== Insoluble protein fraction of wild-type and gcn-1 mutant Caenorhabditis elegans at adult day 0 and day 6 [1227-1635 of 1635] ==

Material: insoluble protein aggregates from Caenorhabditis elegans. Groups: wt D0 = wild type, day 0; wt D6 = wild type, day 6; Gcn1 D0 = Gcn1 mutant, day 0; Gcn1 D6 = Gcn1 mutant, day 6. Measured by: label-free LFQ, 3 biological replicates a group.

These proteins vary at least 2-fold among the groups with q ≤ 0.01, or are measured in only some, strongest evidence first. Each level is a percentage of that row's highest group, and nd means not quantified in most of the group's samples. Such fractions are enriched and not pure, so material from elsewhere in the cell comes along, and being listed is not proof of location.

gene_name,name,wt D0,wt D6,Gcn1 D0,Gcn1 D6
ire-1,Serine/threonine-protein kinase/endoribonuclease ire-1,44,100,60,72
mrpl-16,Large ribosomal subunit protein uL16m,57,45,100,43
epg-4,Ectopic P granules protein 4,nd,90,40,100
lon-3,Cuticle collagen lon-3,42,49,100,32
C39D10.8,DUF4440 domain-containing protein,100,46,99,46
lev-11,Tropomyosin isoforms a/b/d/f,45,100,62,71
mrps-2,Small ribosomal subunit protein uS2m,75,59,100,46
mrpl-38,Large ribosomal subunit protein mL38,72,52,100,49
bet-2,Bromo domain-containing protein,nd,100,nd,43
ZK512.7,Uncharacterized protein ZK512.7,68,43,100,41
mrpl-30,"39S ribosomal protein L30, mitochondrial",80,44,100,48
glod-4,Glyoxalase 1,72,84,46,100
sqst-2,ZZ-type domain-containing protein,38,72,81,100
patr-1,Protein PAT1 homolog 1,51,100,47,75
tbc-2,PH domain-containing protein,45,100,52,78
CELE_T06E6.1,WD repeat-containing protein 74,87,51,100,50
CELE_H34I24.2,CUB domain-containing protein,58,100,59,37
dhs-12,NAD(P)-binding protein,88,48,100,64
txdc-12.2,Thioredoxin domain-containing protein,46,72,100,67
C24D10.6,CHCH domain-containing protein,55,56,100,41
mrpl-58,Large ribosomal subunit protein mL62,47,48,100,31
Y48B6A.1,Ribosome biogenesis protein BOP1 homolog,75,48,100,48
CELE_Y71G12B.10,hydroxymethylglutaryl-CoA lyase,100,50,86,57
cyn-12,Peptidyl-prolyl cis-trans isomerase,43,100,55,67
CELE_H29C22.1,NTF2-like domain-containing protein,nd,100,nd,47
acs-7,Acyl-CoA synthetase 7,78,63,100,48
ugt-46,Putative UDP-glucuronosyltransferase ugt-46,100,47,78,65
rap-2,small monomeric GTPase,53,100,45,92
cyp-31a3,CYtochrome P450 family,90,48,100,59
CELE_T04B8.5,Solute carrier family 12 member 9,49,100,48,93
rpn-12,26S proteasome non-ATPase regulatory subunit 8,100,48,68,61
F52C9.3,Uncharacterized protein F52C9.3,88,43,100,63
CELE_K08D12.3,CCHC-type domain-containing protein,30,100,41,57
dpy-23,AP-2 complex subunit mu,45,60,61,100
capg-2,CAP-G condensin subunit,nd,100,nd,56
sod-1,Superoxide dismutase [Cu-Zn],100,49,86,72
uev-1,Ubiquitin-conjugating enzyme E2 variant 1,100,40,54,54
rab-5,small monomeric GTPase,58,87,40,100
tomm-40,Mitochondrial import receptor subunit TOM40 homolog,100,47,79,61
mrpl-2,Large ribosomal subunit protein uL2 C-terminal domain-containing protein,68,51,100,50
C07D10.5,PAP-associated domain-containing protein,nd,100,nd,59
sec-61.b,Protein transport protein Sec61 subunit beta,100,55,60,36
cyn-1,Peptidyl-prolyl cis-trans isomerase 1,100,57,82,47
D2023.4,Thialysine N-epsilon-acetyltransferase,100,41,72,49
CELE_F22E12.1,BPTI/Kunitz inhibitor domain-containing protein,nd,100,30,nd
ani-1,Anillin-like protein 1,44,100,42,54
dpm-1,Dolichol-phosphate mannosyltransferase subunit 1,49,83,72,100
gip-1,Gamma-tubulin complex component,47,100,66,69
grd-5,Ground-like domain-containing protein,68,42,100,50
rrsr-1,Ribosome biogenesis regulatory protein homolog,59,46,100,32
CELE_ZK228.3,YitH/HolE acetyltransferase (GNAT) domain-containing protein,100,35,72,72
CELE_Y38C1AA.1,Phospholipid/glycerol acyltransferase domain-containing protein,44,100,58,94
mrpl-41,Large ribosomal subunit protein mL41,71,41,100,39
prdx-6,Thioredoxin domain-containing protein,100,47,58,58
smo-1,Small ubiquitin-related modifier,64,100,46,98
nadk-2,"NAD kinase 2, mitochondrial",62,90,48,100
sec-10,Exocyst complex component 5,49,100,86,89
ttc-4,Cns1/TTC4 wheel domain-containing protein,100,58,80,43
eif-2A,Eukaryotic translation initiation factor 2A,100,65,87,49
ham-3,SWI/SNF chromatin-remodeling accessory subunit 1,37,100,45,65
Y47D3A.21,Density-regulated protein homolog,89,47,100,62
clec-146,C-type lectin domain-containing protein,nd,100,nd,43
C14F11.4,AIP3 domain-containing protein,48,79,100,62
mrpl-46,Large ribosomal subunit protein mL46,100,60,85,42
mrpl-42,Large ribosomal subunit protein mL42,47,60,100,39
dpl-1,Transcription factor dpl-1,48,100,47,72
wdfy-2,WD repeat and FYVE domain-containing protein 2,50,71,47,100
C49A9.2,Telo_bind domain-containing protein,80,49,100,56
R166.3,Uncharacterized protein R166.3,47,92,78,100
adr-2,Double-stranded RNA-specific adenosine deaminase adr-2,nd,100,39,94
nhr-154,Nuclear hormone receptor family member nhr-154,nd,100,nd,41
nuc-1,Deoxyribonuclease-2,44,100,52,81
cdc-48.3,ATPase family protein 2 homolog,48,100,75,81
cyld-1,ubiquitinyl hydrolase 1,46,86,65,100
fre-1,NADPH-dependent diflavin oxidoreductase 1,75,100,48,93
srlf-1,SXP/RAL-2 family protein Ani s 5-like cation-binding domain-containing protein,43,100,52,56
grk-1,G protein-coupled receptor kinase 1,41,91,46,100
cec-4,Chromo domain-containing protein cec-4,29,100,nd,84
CELE_F15D4.5,CCHC-type domain-containing protein,nd,100,nd,40
hex-3,beta-N-acetylhexosaminidase,44,86,nd,100
mrps-21,"Mitochondrial Ribosomal Protein, Small",82,53,100,39
F58F12.1,"ATP synthase subunit delta, mitochondrial",80,54,100,48
ldp-1,Lipid droplet localized protein,100,50,57,54
gfi-2,ANK_REP_REGION domain-containing protein,55,66,46,100
F14E5.2,Golgi apparatus protein 1 homolog,93,100,44,85
gst-7,Probable glutathione S-transferase 7,100,66,52,50
mog-7,GCF C-terminal domain-containing protein,nd,100,33,47
dgk-2,Diacylglycerol kinase,39,52,38,100
CELE_Y32H12A.8,WDR59/RTC1-like RING zinc finger domain-containing protein,45,100,74,78
faah-2,fatty acid amide hydrolase,61,100,47,89
mrpl-28,Large ribosomal subunit protein bL28m,70,50,100,47
rps-23,Small ribosomal subunit protein uS12,77,48,100,55
cfim-2,RRM domain-containing protein,39,100,52,58
tbc-1,TBC1 domain family member 23,38,100,47,74
gpr-2/gpr-1,G-protein regulator 2,34,100,35,47
nrfl-1,Na(+)/H(+) exchange regulatory cofactor-like protein nrfl-1,49,100,74,62
asp-2,Peptidase A1 domain-containing protein,50,100,68,67
smr-1,Tudor domain-containing protein,51,100,38,63
riok-2,Serine/threonine-protein kinase RIO2,77,35,100,50
T23D8.3,Protein LTV1 homolog,43,nd,100,nd
mrpl-39,"Mitochondrial Ribosomal Protein, Large",69,57,100,50
ctf-18,AAA+ ATPase domain-containing protein,49,100,50,43
ttr-50,Transthyretin-like family protein,nd,100,nd,55
cku-80,ATP-dependent DNA helicase II subunit 2,43,100,nd,87
his-3,Histone H2A,50,55,100,44
tbb-4,Tubulin beta-4 chain,56,80,31,100
larp-1,La-related protein 1,89,42,100,46
eif-3.F,Eukaryotic translation initiation factor 3 subunit F,69,47,100,50
fkb-5,Peptidyl-prolyl cis-trans isomerase,100,44,66,57
gmap-1,GM2 Activator Protein family member,44,100,49,92
spdl-1,Spindly-like protein spdl-1,nd,100,nd,43
dct-16,"DAF-16/FOXO Controlled, germline Tumor affecting",60,54,100,42
cest-33,Esterase cest-33,100,47,77,59
CELE_F29B9.8,"Serpentine Receptor, class T",nd,85,45,100
gei-15,GEX Interacting protein,84,50,100,41
dnj-7,J domain-containing protein,81,37,100,74
CELE_Y50D4A.1,HTH_40 domain-containing protein,62,41,100,nd
abhd-11.2,sn-1-specific diacylglycerol lipase ABHD11,100,49,73,67
map-1,Methionine aminopeptidase 1,100,62,65,39
npp-2,Nuclear pore complex protein Nup85,74,100,49,76
irg-1,Protein irg-1,nd,42,nd,100
kin-20,Casein kinase I isoform delta,41,94,62,100
C23H3.2,DUF3810 domain-containing protein,35,89,71,100
nas-9,Zinc metalloproteinase nas-9,nd,100,nd,46
prp-3,U4/U6 small nuclear ribonucleoprotein Prp3,48,100,67,69
ncl-1,B-box type zinc finger protein ncl-1,100,47,76,45
sir-2.2,NAD-dependent protein deacylase sir-2.2,59,41,100,49
dur-1,Dauer Up-Regulated,49,85,100,82
CELE_M05D6.5,HIG1 domain-containing protein,64,36,100,73
CELE_Y82E9BR.14,Glycolipid transfer protein domain-containing protein,100,nd,46,nd
hmr-1,Cadherin-related hmr-1,55,95,49,100
epg-5,Ectopic P granules protein 5,40,80,62,100
CELE_F02E9.10,WD_REPEATS_REGION domain-containing protein,56,100,48,82
fli-1,Protein flightless-1 homolog,47,100,66,93
CELE_Y47G6A.18,Golgi phosphoprotein 3 homolog sauron,74,40,100,61
tfg-1,Protein tfg-1,100,36,49,60
CELE_K03B4.1,Seryl-tRNA synthetase,100,62,98,50
btf-1,BTAF (TBP-associated factor) homolog,91,48,100,44
CELE_R05H10.3,Dot/Icm T4SS effector,48,100,42,81
CELE_F36D3.4,Major sperm protein,45,nd,100,nd
zyx-1,Zyxin,45,78,nd,100
CELE_T22B7.7,HotDog ACOT-type domain-containing protein,50,71,71,100
mrps-6,Small ribosomal subunit protein bS6m,67,68,100,46
chn-1,E3 ubiquitin-protein ligase CHIP,nd,100,nd,32
sax-2,MOR2-PAG1_N domain-containing protein,62,68,49,100
CELE_R148.5,PID domain-containing protein,45,100,54,84
CELE_Y57G11C.33,Ras modification protein ERF4,nd,nd,39,100
lect-2,Leukocyte cell-derived chemotaxin-2 homolog,nd,100,50,90
nsun-1,26S rRNA (cytosine-C(5))-methyltransferase nsun-1,61,70,100,49
pro-3,Protein SDA1 homolog,96,43,100,41
mter-4,Mitochondrial transcription termination factor family protein,98,44,100,67
rcan-1,Calcipressin-like protein,48,100,51,97
ptr-21,SSD domain-containing protein,63,49,52,100
ZK795.3,Brix domain-containing protein ZK795.3,93,48,100,56
txdc-17,Thioredoxin domain-containing protein 17,100,nd,43,nd
magi-1,Guanylate kinase,38,100,64,73
rplp-1,Large ribosomal subunit protein P1,76,74,100,50
CELE_F21G4.1,Solute carrier organic anion transporter family member,41,100,nd,nd
cogc-6,Conserved oligomeric Golgi complex subunit 6,100,46,68,52
CELE_F53H1.4,PHD-type domain-containing protein,54,100,44,69
exc-4,Chloride intracellular channel exc-4,57,72,47,100
dcap-1,mRNA-decapping enzyme 1,77,100,48,65
aos-1,SUMO-activating enzyme subunit aos-1,60,100,44,89
pch-2,Putative pachytene checkpoint protein 2,62,100,47,79
cbp-1,Protein cbp-1,65,100,41,68
F49C12.11,Translation machinery-associated protein 7 homolog,nd,40,100,nd
par-4,Serine/threonine-protein kinase par-4,38,80,nd,100
CELE_K11H12.8,Growth hormone-inducible transmembrane protein,40,58,57,100
CELE_Y38F2AR.3,"Complex I assembly factor TIMMDC1, mitochondrial",nd,41,100,42
Y17G7B.18,Probable RNA methyltransferase Y17G7B.18,45,95,51,100
CELE_T07C4.3,ANK_REP_REGION domain-containing protein,79,45,100,nd
acl-2,Putative 1-acyl-sn-glycerol-3-phosphate acyltransferase acl-2,65,34,100,91
him-10,Kinetochore protein Nuf2 homolog,64,100,45,72
C53B4.3,Major facilitator superfamily (MFS) profile domain-containing protein,42,100,72,nd
mrps-16,Small ribosomal subunit protein bS16m,71,58,100,46
acl-6,"Probable glycerol-3-phosphate acyltransferase, mitochondrial",92,47,100,55
rbc-2,WD_REPEATS_REGION domain-containing protein,49,89,58,100
npa-1,"Nematode polyprotein allergen related, post-translationnally cleaved, the diverse 14.5 kDa cleavage products bind lipids and retinol (164.6 kD) (Npa-1)",43,100,93,87
hum-2,Myosin motor domain-containing protein,48,100,69,64
aakg-1,CBS domain-containing protein,43,80,48,100
CELE_Y39B6A.3,"Iron-sulfur cluster assembly 1 homolog, mitochondrial",100,nd,100,47
pad-2,GDP-fucose protein O-fucosyltransferase 2,nd,100,45,77
clec-83,C-type lectin domain-containing protein,nd,100,46,79
pals-39,Protein containing ALS2cr12 (ALS2CR12) signature,nd,86,39,100
rpb-3,DNA-directed RNA polymerase RpoA/D/Rpb3-type domain-containing protein,49,100,54,80
efr-3,Protein EFR3 homolog,45,78,81,100
ints-2,INTegrator complex Subunit homolog,37,94,55,100
CELE_F41B4.1,ZM domain-containing protein,92,48,100,nd
C45B2.2,Neuropeptide-Like Protein,43,60,75,100
oxa-1,Membrane insertase YidC/Oxa/ALB C-terminal domain-containing protein,70,53,100,42
nobh-1,RNA-binding protein NOB1,100,50,92,49
rbbp-5,Retinoblastoma-binding protein homolog 5,38,100,nd,71
clp-1,Calpain clp-1,100,47,76,44
hid-1,HID-1,48,91,66,100
pcyt-2.2,ethanolamine-phosphate cytidylyltransferase,nd,nd,100,39
mec-7,Tubulin beta-1 chain,46,88,66,100
zoo-1,Tight junction protein ZO-1,46,100,63,94
let-70,Ubiquitin-conjugating enzyme E2 2,96,nd,100,45
hsp-16.2,Heat shock protein hsp-16.2,nd,100,nd,51
CELE_ZK973.11,Thioredoxin domain-containing protein,46,70,64,100
CELE_Y24F12A.1,Deoxyribonuclease TATDN2,62,100,36,67
atg-3,Autophagy-related protein 3,71,100,49,94
pis-1,PAX-interacting protein 1,42,100,69,74
dscc-1,Sister chromatid cohesion protein DCC1,50,100,58,75
tag-325,WW domain-containing protein tag-325,48,100,49,73
psr-1,Bifunctional arginine demethylase and lysyl-hydroxylase psr-1,59,100,97,47
rrf-1,RNA-directed RNA polymerase,43,100,40,59
dhod-1,"Dihydroorotate dehydrogenase (quinone), mitochondrial",100,41,72,50
clpp-1,"ATP-dependent Clp protease proteolytic subunit 1, mitochondrial",100,49,80,59
din-1,Daf-12-interacting protein 1,nd,nd,51,100
vps-2,Charged multivesicular body protein 2a,47,97,52,100
bli-3,Dual oxidase 1,nd,79,49,100
CELE_T08E11.1,FTH domain-containing protein,nd,43,nd,100
pssy-2,Phosphatidylserine synthase,100,41,70,38
mip-2,HTH OST-type domain-containing protein,63,45,100,nd
vps-32.1,Charged multivesicular body protein 4b,nd,100,nd,49
F37H8.5,GILT-like protein F37H8.5,51,100,46,70
CELE_Y67H2A.7,Peptidase M3A/M3B catalytic domain-containing protein,100,50,42,nd
knl-2,Kinetochore null protein 2,nd,100,nd,49
ncam-1,NCAM (Neural cell adhesion molecule) homolog,51,100,46,55
F33H2.3,Acidic leucine-rich nuclear phosphoprotein 32-related protein 1,46,nd,nd,100
CELE_Y95D11A.1,Large ribosomal subunit protein mL52,52,56,100,42
rpb-8,"Probable DNA-directed RNA polymerases I, II, and III subunit RPABC3",38,100,82,82
rsp-5,"Probable splicing factor, arginine/serine-rich 5",60,100,76,48
CELE_R10H10.3,CUB domain-containing protein,nd,100,44,50
CELE_T02H6.1,WD_REPEATS_REGION domain-containing protein,100,58,98,49
nsy-4,Clc-like protein,nd,51,nd,100
B0273.1,PapD_N domain-containing protein,50,nd,100,nd
dkf-1,Serine/threonine-protein kinase dkf-1,38,66,nd,100
CELE_F54E12.2,Transcription termination factor 2,63,100,49,45
CELE_ZK742.3,NADH:flavin oxidoreductase/NADH oxidase N-terminal domain-containing protein,100,52,98,48
rbmx-2,RRM domain-containing protein,48,100,83,77
pir-1,RNA/RNP complex-1-interacting phosphatase homolog,72,43,100,79
crn-1,Flap endonuclease 1,65,100,49,95
oga-1,protein O-GlcNAcase,44,nd,nd,100
mbd-2,Methyl-CpG binding protein 2/3 C-terminal domain-containing protein,36,100,nd,58
rgr-1,Mediator of RNA polymerase II transcription subunit 14,48,100,57,63
ccm-3,Programmed cell death protein 10 homolog,nd,86,49,100
atat-2,Alpha-tubulin N-acetyltransferase 2,nd,100,nd,63
clec-65,C-type lectin domain-containing protein,nd,60,47,100
CELE_T28B11.1,F-box domain-containing protein,nd,100,nd,48
CELE_ZK84.1,Flocculation protein FLO11,48,45,100,83
nrd-1,CID domain-containing protein,55,100,48,89
aakb-2,Association with the SNF1 complex (ASC) domain-containing protein,85,94,100,50
mog-4,Probable pre-mRNA-splicing factor ATP-dependent RNA helicase mog-4,50,100,45,90
acl-3,Tafazzin family protein,73,48,100,58
mrps-14,Small ribosomal subunit protein uS14m,91,45,100,nd
rme-6,Receptor-mediated endocytosis protein 6,47,100,64,96
hpo-8,Very-long-chain (3R)-3-hydroxyacyl-CoA dehydratase hpo-8,100,49,70,82
C11H1.9,CRAL-TRIO domain-containing protein,74,100,69,43
C17H12.2,Mab-21 domain-containing protein,63,86,46,100
rict-1,RICTOR_N domain-containing protein,47,100,nd,41
pipp-4p,"Phosphatidylinositol-4,5-bisphosphate 4-phosphatase",nd,82,40,100
ife-4,Eukaryotic translation initiation factor 4E-4,nd,100,43,85
npp-11,Nsp1_C domain-containing protein,100,74,57,43
CELE_F26F4.2,PDZ domain-containing protein,63,46,100,62
tra-3,Calpain-5,43,100,66,95
strd-1,STE20-related kinase adapter protein strd-1,51,62,44,100
tcer-1,WW domain-containing protein,67,100,nd,37
fmo-2,Dimethylaniline monooxygenase,48,nd,100,nd
clec-50,C-type lectin domain-containing protein,nd,100,48,53
atg-7,Ubiquitin-like modifier-activating enzyme ATG7,70,100,44,87
sel-9,Suppressor/enhancer of lin-12 protein 9,100,81,86,44
let-504,NF-kappa-B-activating protein C-terminal domain-containing protein,47,100,84,74
CELE_W06E11.1,RNB domain-containing protein,47,100,51,nd
zak-1,Mitogen-activated protein kinase kinase kinase zak-1,nd,100,nd,45
ptr-23,SSD domain-containing protein,nd,46,100,nd
spk-1,Serine/threonine-protein kinase spk-1,67,46,100,50
nrf-5,Nose resistant to fluoxetine protein 5,90,100,49,72
tag-340,START domain-containing protein,nd,88,46,100
zig-12,Ig-like domain-containing protein,100,48,82,90
metl-6,tRNA N(3)-methylcytidine methyltransferase,39,nd,100,nd
CELE_ZK1128.7,SHSP domain-containing protein,46,89,92,100
vps-41,Vacuolar protein sorting-associated protein 41 homolog,93,42,100,47
pept-2,Peptide transporter family 2,49,86,66,100
CELE_T21C9.6,Phosphoenolpyruvate synthase,88,49,100,74
toe-2,Target of ERK kinase mpk-1,44,100,60,nd
C29F3.7,CUB-like domain-containing protein,44,100,nd,85
CELE_F25F8.1,B box-type domain-containing protein,nd,100,nd,49
bcmo-2,"Beta,beta-carotene 9',10'-oxygenase",79,44,nd,100
C31E10.6,CCDC93 N-terminal domain-containing protein,60,100,50,64
C18A3.3,Probable rRNA-processing protein EBP2 homolog,49,53,100,47
cox-18,Cytochrome OXidase assembly protein,92,48,100,50
eif-6,Eukaryotic translation initiation factor 6,100,47,93,53
rga-4,Rho-GAP domain-containing protein,52,nd,100,nd
cyp-13A5,Putative cytochrome P450 CYP13A5,nd,100,nd,55
C23G10.2,RutC family protein C23G10.2,98,53,100,50
ubql-1,Ubiquilin,100,78,47,95
F27D4.4,Zinc finger CCCH domain-containing protein 15 homolog,100,49,80,53
CELE_Y94H6A.12,peptidyl-tRNA hydrolase,nd,100,43,nd
C27D8.2,BACK domain-containing protein,64,nd,100,44
wdfy-3,WD repeat and FYVE domain-containing protein 3,40,84,66,100
T19C3.5,Uncharacterized protein T19C3.5,54,100,45,90
nhl-2,B box-type domain-containing protein,59,88,48,100
F54C8.7,Uncharacterized protein F54C8.7,100,nd,48,nd
CELE_T03F7.7,CRAL-TRIO domain-containing protein,100,42,69,86
hgap-1,Rap-GAP domain-containing protein,48,86,76,100
CELE_ZK822.5,Sodium-coupled monocarboxylate transporter 1,100,46,92,73
ceh-39,Homeobox protein ceh-39,nd,53,nd,100
mai-2,"ATPase inhibitor mai-2, mitochondrial",57,65,100,44
sao-1,Suppressor of aph-1,82,46,100,nd
skr-4,Skp1-related protein,46,57,nd,100
ndub-7,NADH dehydrogenase [ubiquinone] 1 beta subcomplex subunit 7,60,100,74,47
CELE_R04B5.5,Sorbitol dehydrogenase,100,47,62,57
CELE_H20J04.6,Transmembrane protein 222,45,100,71,73
CELE_Y119D3B.12,LUC7 related splicing factor homolog,46,84,100,71
ras-1,GTP binding protein,nd,100,44,71
mrpl-20,"Mitochondrial Ribosomal Protein, Large",71,56,100,46
mif-2,MIF-like protein mif-2,83,50,100,60
gck-4,Protein kinase domain-containing protein,nd,100,45,68
lmtr-2,Ragulator complex protein LAMTOR2 homolog,100,nd,45,55
mmab-1,Corrinoid adenosyltransferase MMAB,74,58,100,43
lin-5,Spindle apparatus protein lin-5,nd,100,nd,48
parg-2,Poly(ADP-ribose) glycohydrolase 2,nd,56,nd,100
evl-18,Cell division control protein 45 homolog,64,100,47,66
C44E4.5,NudC domain-containing protein 1,54,76,48,100
npp-25,Transmembrane protein 33 homolog,57,91,46,100
rbd-1,RRM domain-containing protein,72,69,100,47
mans-2,"Mannosyl-oligosaccharide 1,2-alpha-mannosidase mans-2",100,nd,76,46
rab-3,Ras-related protein Rab-3,93,44,82,100
CELE_F17H10.2,Transmembrane protein,49,100,nd,nd
dpf-2,Dipeptidyl peptidase family member 2,67,60,50,100
arl-1,ADP-ribosylation factor-like protein 1,70,96,47,100
smap-1,Arf-GAP domain-containing protein,47,nd,nd,100
set-29,SET domain-containing protein,77,44,100,62
metl-1,tRNA (guanine-N(7)-)-methyltransferase,53,100,47,73
trpp-1,Trafficking protein particle complex subunit,70,100,44,75
atg-16.1,Autophagic-related protein 16.1,44,100,56,65
ucr-11,Cytochrome b-c1 complex subunit 10,47,63,100,71
hmg-1.1,HMG box domain-containing protein,nd,100,41,48
rsf-1,Ras association domain-containing protein 1 homolog,48,100,51,84
erh-1,Enhancer of rudimentary homolog,47,89,nd,100
pabp-2,RRM domain-containing protein,48,100,61,60
CELE_W09D10.4,Protein phosphatase,100,49,80,nd
scly-1,Selenocysteine lyase,42,100,42,64
rmd-3,Regulator of microtubule dynamics protein 1,98,50,100,73
coa-1,Cytochrome Oxidase Assembly subunits,100,nd,nd,49
CELE_F26F12.3,IBR domain-containing protein,100,nd,48,46
rad-23,UV excision repair protein RAD23,100,68,44,94
CELE_K09E4.3,"Arginine-hydroxylase NDUFAF5, mitochondrial",100,49,51,nd
C05D2.8,DUF3598 domain-containing protein,96,nd,48,100
smg-4,UPF3 domain-containing protein,100,47,90,59
sna-3,NADAR domain-containing protein,47,100,60,85
afd-1,PDZ domain-containing protein,nd,100,46,53
CELE_T20B3.1,Choline/carnitine acyltransferase domain-containing protein,47,53,50,100
ugt-5,UDP-glucuronosyltransferase,57,47,nd,100
ncbp-2,Nuclear cap-binding protein subunit 2,nd,100,47,nd
pals-37,Protein containing ALS2cr12 (ALS2CR12) signature,nd,54,nd,100
nlp-24,Neuropeptide-Like Protein,73,56,100,50
CELE_F54B3.1,Protein SZT2,50,100,81,83
mex-1,C3H1-type domain-containing protein,89,55,100,47
CELE_M60.4,MARVEL domain-containing protein,nd,100,nd,48
faah-1,Fatty acid amide hydrolase 1,88,70,47,100
rbpl-1,E3 ubiquitin-protein ligase RBBP6,50,96,73,100
ZK1098.2,Uncharacterized protein ZK1098.2,47,100,64,63
CELE_T19B10.2,DUF19 domain-containing protein,nd,48,66,100
ari-1.1,E3 ubiquitin-protein ligase ari-1.1,67,100,49,nd
mat-2,Anaphase-promoting complex subunit 1,47,100,65,78
dpy-14,COLlagen structural,nd,57,nd,100
C15A11.7,Uncharacterized protein,nd,100,nd,50
CELE_W09G12.7,EF-hand domain-containing protein,nd,100,nd,59
unc-11,Phosphatidylinositol-binding clathrin assembly protein unc-11,100,48,74,75
ari-1.3,RBR-type E3 ubiquitin transferase,nd,100,nd,50
copz-1,Probable coatomer subunit zeta,100,50,80,67
fipr-21,FIP (Fungus-Induced Protein) Related,55,46,57,100
CELE_T27E9.2,Cytochrome b-c1 complex subunit 6,48,100,88,83
alp-1,PDZ and LIM domain protein Zasp,97,48,100,53
CELE_F56B3.4,RNA polymerase II-associated protein 1 N-terminal domain-containing protein,100,64,76,48
rab-35,Ras-related protein Rab-35,48,98,49,100
sin-3,Paired amphipathic helix protein sin-3,62,100,50,62
cox-15,EOG090X04TT,100,66,88,49
myrf-2,Myelin regulatory factor homolog 2,nd,100,nd,62
CELE_Y37D8A.19,Secreted protein,nd,100,nd,72
hsp-16.41,Heat shock protein Hsp-16.41,nd,100,nd,65
clec-41,Cubilin,nd,76,nd,100
eol-1,Decapping nuclease,nd,73,nd,100
tbb-6,Tubulin beta chain,nd,72,nd,100
CELE_F14F9.4,IBR domain-containing protein,nd,86,nd,100
R04B3.2,Putative N(4)-(beta-N-acetylglucosaminyl)-L-asparaginase,nd,100,nd,71
mak-2,MAP kinase-activated protein kinase mak-2,63,62,100,nd
cebp-1,CCAAT/enhancer-binding protein homolog 1,nd,100,nd,71
Y73F4A.2,DOMON domain-containing protein Y73F4A.2,nd,100,73,78
str-209,Serpentine receptor class r-10,98,73,100,nd
fat-3,Delta(6)-fatty-acid desaturase fat-3,78,nd,100,nd
xpf-1,DNA repair endonuclease XPF,66,100,nd,76
efhd-1,EF-hand domain-containing protein,nd,100,nd,80
ttr-26,Transthyretin-like family protein,nd,100,nd,79
ndua-1,NADH dehydrogenase [ubiquinone] 1 alpha subcomplex subunit 1,nd,76,100,nd
CELE_Y41C4A.32,Beta'-coat protein,nd,81,nd,100
pals-4,Protein containing ALS2cr12 (ALS2CR12) signature,nd,85,nd,100
abhd-3.2,Protein abhd-3.2,84,nd,100,nd
cpg-2,Chondroitin proteoglycan-2,nd,79,nd,100
klc-1,Kinesin light chain,86,nd,100,nd
egc-3,CHK kinase-like domain-containing protein,nd,87,nd,100
K07E1.1,Probable inactive acireductone dioxygenase 2,100,nd,92,nd
CELE_Y47H10A.5,Decapping nuclease,nd,90,nd,100
ddn-1,Protein containing ALS2cr12 (ALS2CR12) signature,nd,90,nd,100
pud-4,Up-regulated in Daf-2 domain-containing protein,100,nd,93,nd
col-80,Putative cuticle collagen 80,100,nd,92,nd
CELE_Y38E10A.24,Complex I-B12,100,nd,nd,94
K10B4.3,Protein melted homolog,nd,90,nd,100
his-71/his-72,Histone H3.3 type 1,nd,100,nd,97
pugs-8,Cystatin domain-containing protein,94,nd,nd,100
CELE_T16G1.7,CHK kinase-like domain-containing protein,100,100,96,nd
ttr-45,Transthyretin-like family protein,nd,100,nd,98
let-526,ARID domain-containing protein,nd,99,nd,100
fncm-1,FANCM (Fanconi anemia complex component M) homolog,nd,100,nd,nd
efl-1,E2F/DP family winged-helix DNA-binding domain-containing protein,nd,nd,nd,100
CELE_F08G2.5,WW domain-containing protein,nd,100,nd,nd